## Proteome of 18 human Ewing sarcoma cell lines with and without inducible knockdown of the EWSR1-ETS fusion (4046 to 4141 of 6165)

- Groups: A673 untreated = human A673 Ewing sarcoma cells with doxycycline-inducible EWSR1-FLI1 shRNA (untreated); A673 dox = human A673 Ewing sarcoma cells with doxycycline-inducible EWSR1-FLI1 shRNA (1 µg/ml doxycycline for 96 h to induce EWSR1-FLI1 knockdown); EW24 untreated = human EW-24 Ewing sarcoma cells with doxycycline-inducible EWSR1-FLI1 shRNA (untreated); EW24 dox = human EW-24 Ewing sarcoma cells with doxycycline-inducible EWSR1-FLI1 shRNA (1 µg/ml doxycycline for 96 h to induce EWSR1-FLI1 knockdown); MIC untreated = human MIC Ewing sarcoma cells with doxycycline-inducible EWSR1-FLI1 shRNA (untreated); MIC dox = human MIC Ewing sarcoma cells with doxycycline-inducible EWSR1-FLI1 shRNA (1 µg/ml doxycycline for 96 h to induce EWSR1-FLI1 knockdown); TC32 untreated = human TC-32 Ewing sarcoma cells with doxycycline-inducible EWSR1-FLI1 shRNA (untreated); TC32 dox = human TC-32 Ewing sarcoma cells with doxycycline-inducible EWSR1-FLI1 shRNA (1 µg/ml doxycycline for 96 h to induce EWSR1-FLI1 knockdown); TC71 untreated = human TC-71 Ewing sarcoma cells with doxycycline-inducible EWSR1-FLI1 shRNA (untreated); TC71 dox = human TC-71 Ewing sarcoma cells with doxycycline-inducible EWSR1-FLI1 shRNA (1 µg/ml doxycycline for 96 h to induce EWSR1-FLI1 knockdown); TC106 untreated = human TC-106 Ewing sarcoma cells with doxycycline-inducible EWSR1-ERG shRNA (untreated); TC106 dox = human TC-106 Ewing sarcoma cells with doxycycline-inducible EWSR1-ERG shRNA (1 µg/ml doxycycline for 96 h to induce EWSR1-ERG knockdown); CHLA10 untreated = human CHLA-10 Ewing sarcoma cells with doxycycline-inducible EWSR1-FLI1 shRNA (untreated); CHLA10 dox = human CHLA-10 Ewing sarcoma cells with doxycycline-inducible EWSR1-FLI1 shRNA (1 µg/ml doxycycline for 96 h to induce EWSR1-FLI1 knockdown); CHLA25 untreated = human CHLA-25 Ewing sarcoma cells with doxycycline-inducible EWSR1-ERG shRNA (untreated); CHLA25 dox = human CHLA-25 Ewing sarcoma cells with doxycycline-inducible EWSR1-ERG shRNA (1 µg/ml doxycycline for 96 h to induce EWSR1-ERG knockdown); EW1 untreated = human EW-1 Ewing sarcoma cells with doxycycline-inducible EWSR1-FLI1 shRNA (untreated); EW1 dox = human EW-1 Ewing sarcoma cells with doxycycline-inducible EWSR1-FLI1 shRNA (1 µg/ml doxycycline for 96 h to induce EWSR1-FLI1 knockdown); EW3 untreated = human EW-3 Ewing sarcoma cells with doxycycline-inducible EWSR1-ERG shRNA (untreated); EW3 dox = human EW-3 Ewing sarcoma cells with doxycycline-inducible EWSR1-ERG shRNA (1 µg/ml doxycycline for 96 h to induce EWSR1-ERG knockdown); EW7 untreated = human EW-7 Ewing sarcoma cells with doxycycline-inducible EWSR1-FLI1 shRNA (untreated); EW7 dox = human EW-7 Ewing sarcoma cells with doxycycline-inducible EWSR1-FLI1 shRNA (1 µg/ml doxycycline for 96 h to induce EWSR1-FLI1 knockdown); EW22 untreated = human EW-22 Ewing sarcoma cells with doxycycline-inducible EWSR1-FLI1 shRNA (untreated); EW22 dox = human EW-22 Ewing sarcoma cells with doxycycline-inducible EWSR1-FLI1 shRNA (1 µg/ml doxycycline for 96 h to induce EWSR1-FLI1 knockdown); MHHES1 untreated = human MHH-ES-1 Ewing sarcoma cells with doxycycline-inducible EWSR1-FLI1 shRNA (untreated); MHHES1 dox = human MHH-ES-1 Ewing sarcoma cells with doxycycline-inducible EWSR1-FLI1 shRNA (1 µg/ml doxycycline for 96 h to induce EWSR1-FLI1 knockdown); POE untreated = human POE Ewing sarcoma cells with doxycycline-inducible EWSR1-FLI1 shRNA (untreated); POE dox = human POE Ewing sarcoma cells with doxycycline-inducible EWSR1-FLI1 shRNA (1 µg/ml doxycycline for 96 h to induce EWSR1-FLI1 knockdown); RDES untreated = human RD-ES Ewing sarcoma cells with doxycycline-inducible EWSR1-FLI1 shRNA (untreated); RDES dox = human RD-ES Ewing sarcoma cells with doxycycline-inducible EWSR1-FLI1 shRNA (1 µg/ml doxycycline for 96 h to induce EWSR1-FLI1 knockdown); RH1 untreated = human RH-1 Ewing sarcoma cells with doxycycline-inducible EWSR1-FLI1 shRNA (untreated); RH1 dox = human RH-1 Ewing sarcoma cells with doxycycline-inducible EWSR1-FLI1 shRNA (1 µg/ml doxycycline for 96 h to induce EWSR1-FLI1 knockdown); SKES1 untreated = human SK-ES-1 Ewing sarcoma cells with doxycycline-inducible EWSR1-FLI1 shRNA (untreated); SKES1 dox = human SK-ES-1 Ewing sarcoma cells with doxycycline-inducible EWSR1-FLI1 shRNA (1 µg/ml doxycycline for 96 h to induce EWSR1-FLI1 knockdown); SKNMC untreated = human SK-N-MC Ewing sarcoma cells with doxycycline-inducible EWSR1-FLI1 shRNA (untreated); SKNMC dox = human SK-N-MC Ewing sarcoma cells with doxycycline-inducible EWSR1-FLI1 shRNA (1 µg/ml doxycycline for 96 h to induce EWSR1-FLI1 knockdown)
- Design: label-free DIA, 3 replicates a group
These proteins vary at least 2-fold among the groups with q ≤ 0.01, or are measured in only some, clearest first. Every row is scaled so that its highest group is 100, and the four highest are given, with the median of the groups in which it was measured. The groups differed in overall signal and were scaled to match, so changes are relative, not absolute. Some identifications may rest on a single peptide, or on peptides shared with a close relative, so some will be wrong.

| Gene name | Description | Levels |
| --- | --- | --- |
| STRN4 | Striatin-4 | CHLA10 dox (100), RDES dox (89), CHLA10 untreated (87), A673 dox (87), median of 36 (60) |
| RPL7L1 | Ribosomal protein uL30-like | TC71 untreated (100), EW1 untreated (83), EW1 dox (80), TC71 dox (74), median of 36 (51) |
| RPS21 | Small ribosomal subunit protein eS21 | TC106 dox (100), MHHES1 untreated (83), SKES1 untreated (81), TC106 untreated (64), median of 36 (38) |
| PPM1B | Protein phosphatase 1B | RH1 untreated (100), RH1 dox (95), RDES untreated (95), TC32 untreated (93), median of 36 (68) |
| RAB44 | Ras-related protein Rab-44 | EW3 untreated (100), EW3 dox (86), TC71 untreated (64), RH1 dox (64), median of 18 (48) |
| BLM | RecQ-like DNA helicase BLM | TC106 dox (100), RH1 dox (52), TC106 untreated (51), RH1 untreated (51), median of 34 (34) |
| GNAZ | Guanine nucleotide-binding protein G(z) subunit alpha | EW22 dox (100), EW22 untreated (93), CHLA10 dox (45), CHLA10 untreated (36), median of 6 (36) |
| ATP6V1G1 | V-type proton ATPase subunit G 1 | MIC dox (100), MIC untreated (97), CHLA10 dox (94), EW3 dox (92), median of 36 (57) |
| DNM1 | Dynamin-1 | POE dox (100), POE untreated (79), CHLA25 dox (46), EW22 untreated (42), median of 10 (35) |
| RCL1 | RNA 3'-terminal phosphate cyclase-like protein | EW7 untreated (100), EW1 untreated (89), EW1 dox (89), TC71 untreated (83), median of 36 (48) |
| RBM10 | RNA-binding protein 10 | CHLA10 dox (100), RH1 untreated (88), CHLA10 untreated (85), RH1 dox (85), median of 36 (56) |
| GTF2E2 | Transcription initiation factor IIE subunit beta | SKES1 dox (100), TC32 untreated (93), TC32 dox (92), SKES1 untreated (90), median of 36 (67) |
| INTS10 | Integrator complex subunit 10 | CHLA10 untreated (100), CHLA10 dox (53), EW22 dox (53), RH1 dox (49), median of 18 (19) |
| ACTR3 | Actin-related protein 3 | RDES dox (100), RDES untreated (95), MIC dox (87), MIC untreated (83), median of 36 (59) |
| SIAE | Sialate O-acetylesterase | A673 dox (100), A673 untreated (47), EW1 dox (46), EW1 untreated (35), median of 6 (35) |
| SEC61A1 | Protein transport protein Sec61 subunit alpha isoform 1 | RDES dox (100), A673 dox (91), SKNMC dox (83), EW22 dox (80), median of 36 (52) |
| DDX1 | ATP-dependent RNA helicase DDX1 | RDES dox (100), EW1 dox (95), EW3 dox (91), RDES untreated (85), median of 36 (65) |
| PITPNB | Phosphatidylinositol transfer protein beta isoform | CHLA25 dox (100), CHLA25 untreated (91), CHLA10 untreated (86), EW22 untreated (86), median of 36 (50) |
| RPL38 | Large ribosomal subunit protein eL38 | EW22 untreated (100), TC71 untreated (91), EW1 untreated (89), TC32 untreated (89), median of 36 (70) |
| HARS1 | Histidine--tRNA ligase, cytoplasmic | RDES dox (100), TC106 dox (75), RDES untreated (72), POE dox (69), median of 36 (55) |
| EPC1 | Enhancer of polycomb homolog 1 | TC71 dox (100), TC32 dox (67), TC32 untreated (58), TC71 untreated (38), median of 14 (28) |
| DNAJB4 | DnaJ homolog subfamily B member 4 | CHLA25 dox (100), EW3 untreated (97), EW3 dox (87), CHLA25 untreated (83), median of 36 (56) |
| WDR5 | WD repeat-containing protein 5 | RDES dox (100), RDES untreated (79), RH1 untreated (64), RH1 dox (64), median of 36 (49) |
| POLR1F | DNA-directed RNA polymerase I subunit RPA43 | TC71 untreated (100), TC71 dox (83), SKES1 untreated (71), CHLA10 untreated (70), median of 34 (44) |
| MRPS16 | Small ribosomal subunit protein bS16m | TC71 untreated (100), TC71 dox (81), EW22 untreated (71), MIC dox (65), median of 36 (44) |
| MRPL43 | Large ribosomal subunit protein mL43 | EW7 dox (100), MHHES1 dox (94), EW3 untreated (89), MHHES1 untreated (88), median of 36 (65) |
| RPL27 | Large ribosomal subunit protein eL27 | RDES untreated (100), TC71 untreated (98), TC32 untreated (95), RH1 untreated (92), median of 36 (66) |
| POLR3F | DNA-directed RNA polymerase III subunit RPC6 | EW22 dox (100), EW22 untreated (92), EW24 dox (88), SKES1 dox (82), median of 20 (61) |
| SEC31A | Protein transport protein Sec31A | POE untreated (100), POE dox (96), EW3 dox (89), EW7 dox (87), median of 36 (61) |
| COPE | Coatomer subunit epsilon | A673 dox (100), RDES dox (86), MHHES1 dox (85), POE untreated (75), median of 36 (57) |
| NHERF2 | Na(+)/H(+) exchange regulatory cofactor NHE-RF2 | EW1 untreated (100), EW1 dox (90), RDES untreated (90), RDES dox (87), median of 16 (64) |
| RPL18 | Large ribosomal subunit protein eL18 | TC71 untreated (100), TC32 untreated (91), RDES untreated (88), RH1 untreated (85), median of 36 (62) |
| ANAPC7 | Anaphase-promoting complex subunit 7 | MHHES1 untreated (100), SKES1 untreated (97), EW24 untreated (91), POE untreated (90), median of 36 (61) |
| ESRP2 | Epithelial splicing regulatory protein 2 | CHLA10 dox (100), CHLA10 untreated (70), TC106 dox (65), TC106 untreated (55), median of 14 (23) |
| ELP2 | Elongator complex protein 2 | TC71 untreated (100), SKES1 dox (82), EW24 untreated (80), EW24 dox (75), median of 36 (60) |
| SSU72 | RNA polymerase II subunit A C-terminal domain phosphatase SSU72 | SKNMC untreated (100), SKES1 untreated (99), SKES1 dox (93), EW3 untreated (84), median of 36 (61) |
| EIF3B | Eukaryotic translation initiation factor 3 subunit B | EW1 untreated (100), EW24 untreated (94), RH1 untreated (93), RH1 dox (89), median of 36 (71) |
| EXOSC3 | Exosome complex component RRP40 | CHLA10 untreated (100), A673 dox (92), CHLA10 dox (87), EW3 dox (85), median of 36 (59) |
| TXN | Thioredoxin | TC106 dox (100), TC71 dox (48), MHHES1 dox (45), POE dox (43), median of 36 (24) |
| BLMH | Bleomycin hydrolase | POE untreated (100), TC106 untreated (95), RH1 untreated (93), POE dox (92), median of 36 (60) |
| TAB2 | TGF-beta-activated kinase 1 and MAP3K7-binding protein 2 | CHLA10 dox (100), CHLA10 untreated (57), SKNMC dox (15), SKNMC untreated (14), median of 6 (14) |
| INPPL1 | Phosphatidylinositol 3,4,5-trisphosphate 5-phosphatase 2 | SKNMC dox (100), POE untreated (91), SKNMC untreated (90), POE dox (86), median of 30 (49) |
| KAT7 | Histone acetyltransferase KAT7 | RH1 dox (100), MHHES1 untreated (94), MIC untreated (86), TC32 dox (85), median of 36 (62) |
| CARMIL2 | Capping protein, Arp2/3 and myosin-I linker protein 2 | TC71 untreated (100), TC32 dox (99), TC71 dox (89), RH1 dox (87), median of 24 (54) |
| PTPRA | Receptor-type tyrosine-protein phosphatase alpha | TC32 untreated (100), EW22 dox (95), TC32 dox (90), EW22 untreated (80), median of 18 (45) |
| MRPL19 | Large ribosomal subunit protein bL19m | EW1 dox (100), EW1 untreated (88), RH1 untreated (82), RH1 dox (81), median of 36 (68) |
| BCCIP | BRCA2 and CDKN1A-interacting protein | TC106 dox (100), CHLA25 dox (99), MHHES1 dox (99), TC71 untreated (95), median of 36 (69) |
| MGAT2 | Alpha-1,6-mannosyl-glycoprotein 2-beta-N-acetylglucosaminyltransferase | TC32 untreated (100), TC106 dox (90), TC32 dox (88), A673 dox (85), median of 24 (64) |
| CACYBP | Calcyclin-binding protein | MHHES1 untreated (100), TC32 untreated (97), MIC dox (94), MIC untreated (94), median of 36 (69) |
| RPS27A | Ubiquitin-ribosomal protein eS31 fusion protein | TC71 untreated (100), TC32 untreated (93), SKNMC untreated (89), RH1 dox (84), median of 36 (58) |
| TRAPPC4 | Trafficking protein particle complex subunit 4 | EW3 dox (100), SKNMC untreated (92), SKNMC dox (90), TC32 dox (88), median of 34 (64) |
| FBN2 | Fibrillin-2 | SKNMC untreated (100), SKNMC dox (96), RDES dox (88), RH1 dox (71), median of 34 (38) |
| NOM1 | Nucleolar MIF4G domain-containing protein 1 | TC71 untreated (100), TC71 dox (88), SKNMC untreated (47), RH1 untreated (45), median of 20 (28) |
| PRKDC | DNA-dependent protein kinase catalytic subunit | SKES1 untreated (100), SKES1 dox (98), MIC untreated (92), MIC dox (86), median of 36 (69) |
| ZNF24 | Zinc finger protein 24 | EW24 dox (100), EW24 untreated (80), POE dox (41), TC71 dox (38), median of 12 (30) |
| UQCRC1 | Cytochrome b-c1 complex subunit 1, mitochondrial | EW3 dox (100), EW7 dox (96), EW3 untreated (89), TC106 untreated (87), median of 36 (59) |
| RAF1 | RAF proto-oncogene serine/threonine-protein kinase | POE untreated (100), MIC untreated (77), A673 untreated (75), POE dox (75), median of 26 (37) |
| ARPC3 | Actin-related protein 2/3 complex subunit 3 | RDES dox (100), RDES untreated (96), MIC untreated (88), MIC dox (86), median of 36 (57) |
| MACF1 | Microtubule-actin cross-linking factor 1, isoforms 1/2/3/4/5 | MHHES1 dox (100), A673 dox (81), MHHES1 untreated (72), RDES dox (71), median of 36 (43) |
| DNM1L | Dynamin-1-like protein | RH1 dox (100), RH1 untreated (91), POE untreated (82), POE dox (80), median of 36 (56) |
| MDH1 | Malate dehydrogenase, cytoplasmic | TC106 dox (100), TC106 untreated (99), MIC dox (98), TC71 untreated (96), median of 36 (65) |
| TTC27 | Tetratricopeptide repeat protein 27 | RH1 untreated (100), RDES untreated (99), RH1 dox (94), RDES dox (93), median of 34 (66) |
| MT-ND6 | NADH-ubiquinone oxidoreductase chain 6 | EW3 untreated (100), POE untreated (95), POE dox (91), EW3 dox (91), median of 34 (53) |
| ABCB11 | Bile salt export pump | EW3 dox (100), EW3 untreated (89), SKES1 untreated (87), TC106 dox (86), median of 36 (55) |
| MAP3K4 | Mitogen-activated protein kinase kinase kinase 4 | EW1 dox (100), EW1 untreated (91), EW22 untreated (77), EW22 dox (70), median of 16 (25) |
| MRPS27 | Small ribosomal subunit protein mS27 | EW1 dox (100), EW1 untreated (90), SKES1 dox (84), TC71 untreated (83), median of 36 (57) |
| PPME1 | Protein phosphatase methylesterase 1 | SKNMC untreated (100), CHLA25 dox (100), A673 untreated (97), CHLA25 untreated (93), median of 36 (66) |
| RAB3GAP1 | Rab3 GTPase-activating protein catalytic subunit | RDES dox (100), MHHES1 dox (92), EW24 dox (84), EW24 untreated (77), median of 36 (58) |
| CBX1 | Chromobox protein homolog 1 | TC106 dox (100), TC106 untreated (79), SKES1 dox (75), EW24 untreated (74), median of 36 (50) |
| PRPF38A | Pre-mRNA-splicing factor 38A | EW24 untreated (100), EW24 dox (94), CHLA10 dox (92), A673 untreated (85), median of 36 (65) |
| COX4I1 | Cytochrome c oxidase subunit 4 isoform 1, mitochondrial | CHLA10 untreated (100), CHLA10 dox (95), TC106 untreated (89), TC71 untreated (86), median of 36 (66) |
| SARS1 | Serine--tRNA ligase, cytoplasmic | TC106 dox (100), CHLA25 dox (95), RDES dox (93), SKNMC untreated (92), median of 36 (63) |
| KCTD10 | BTB/POZ domain-containing adapter for CUL3-mediated RhoA degradation protein 3 | POE untreated (100), POE dox (84), RDES dox (68), RDES untreated (54), median of 24 (30) |
| MTFR2 | Mitochondrial fission regulator 2 | SKES1 untreated (100), TC106 dox (100), TC106 untreated (98), EW1 untreated (93), median of 36 (42) |
| TIMM17A | Mitochondrial import inner membrane translocase subunit Tim17-A | EW1 untreated (100), EW1 dox (79), RDES untreated (40), RH1 untreated (28), median of 32 (10) |
| RPP30 | Ribonuclease P protein subunit p30 | EW1 dox (100), CHLA10 dox (98), MHHES1 dox (93), CHLA10 untreated (92), median of 36 (55) |
| FUBP3 | Far upstream element-binding protein 3 | SKES1 dox (100), POE dox (94), SKES1 untreated (89), RDES dox (89), median of 36 (55) |
| GNE | Bifunctional UDP-N-acetylglucosamine 2-epimerase/N-acetylmannosamine kinase | MIC dox (100), MIC untreated (99), SKES1 untreated (69), CHLA25 untreated (68), median of 36 (49) |
| EIF4A2 | Eukaryotic initiation factor 4A-II | EW3 dox (100), RDES dox (96), EW22 dox (94), EW1 dox (94), median of 36 (60) |
| TBXAS1 | Thromboxane-A synthase | EW22 dox (100), TC106 dox (99), TC106 untreated (93), CHLA25 untreated (91), median of 36 (49) |
| EIF2D | Eukaryotic translation initiation factor 2D | EW3 dox (100), TC71 untreated (88), EW3 untreated (87), SKNMC untreated (77), median of 36 (41) |
| PHF5A | PHD finger-like domain-containing protein 5A | CHLA25 untreated (100), CHLA25 dox (86), EW1 untreated (75), TC71 dox (73), median of 36 (54) |
| HSP90AA4P | Putative heat shock protein HSP 90-alpha A4 | TC106 untreated (100), EW3 dox (96), TC106 dox (83), EW24 dox (78), median of 36 (50) |
| DDX17 | Probable ATP-dependent RNA helicase DDX17 | CHLA10 dox (100), CHLA10 untreated (99), MIC untreated (83), MHHES1 untreated (82), median of 36 (62) |
| RANBP1 | Ran-specific GTPase-activating protein | CHLA10 untreated (100), MIC untreated (88), MIC dox (88), SKNMC untreated (82), median of 36 (49) |
| AHCY | Adenosylhomocysteinase | EW1 untreated (100), RH1 untreated (98), CHLA25 untreated (85), A673 untreated (85), median of 36 (65) |
| LCMT1 | Leucine carboxyl methyltransferase 1 | SKNMC dox (100), A673 dox (92), SKNMC untreated (90), A673 untreated (85), median of 36 (57) |
| MKI67 | Proliferation marker protein Ki-67 | RH1 untreated (100), RH1 dox (63), RDES untreated (60), MIC untreated (55), median of 36 (33) |
| INSR | Insulin receptor | POE untreated (100), POE dox (47), CHLA10 untreated (25), CHLA10 dox (17), median of 12 (14) |
| CWF19L1 | CWF19-like protein 1 | EW7 untreated (100), EW7 dox (96), SKES1 dox (91), SKES1 untreated (86), median of 36 (59) |
| EIF4G2 | Eukaryotic translation initiation factor 4 gamma 2 | TC71 untreated (100), A673 untreated (96), A673 dox (94), EW1 untreated (84), median of 36 (60) |
| TSSC4 | U5 small nuclear ribonucleoprotein TSSC4 | A673 dox (100), TC106 dox (93), EW3 dox (91), EW1 dox (86), median of 36 (63) |
| LIG3 | DNA ligase 3 | EW3 dox (100), CHLA10 dox (96), SKNMC dox (87), POE dox (85), median of 32 (50) |
| ATXN2L | Ataxin-2-like protein | EW24 untreated (100), EW24 dox (94), POE untreated (93), MHHES1 untreated (93), median of 36 (70) |
| UBA2 | SUMO-activating enzyme subunit 2 | CHLA10 dox (100), CHLA10 untreated (94), RH1 untreated (88), RH1 dox (88), median of 36 (48) |
| MBD1 | Methyl-CpG-binding domain protein 1 | EW24 dox (100), EW24 untreated (91), EW22 dox (78), CHLA10 dox (56), median of 20 (19) |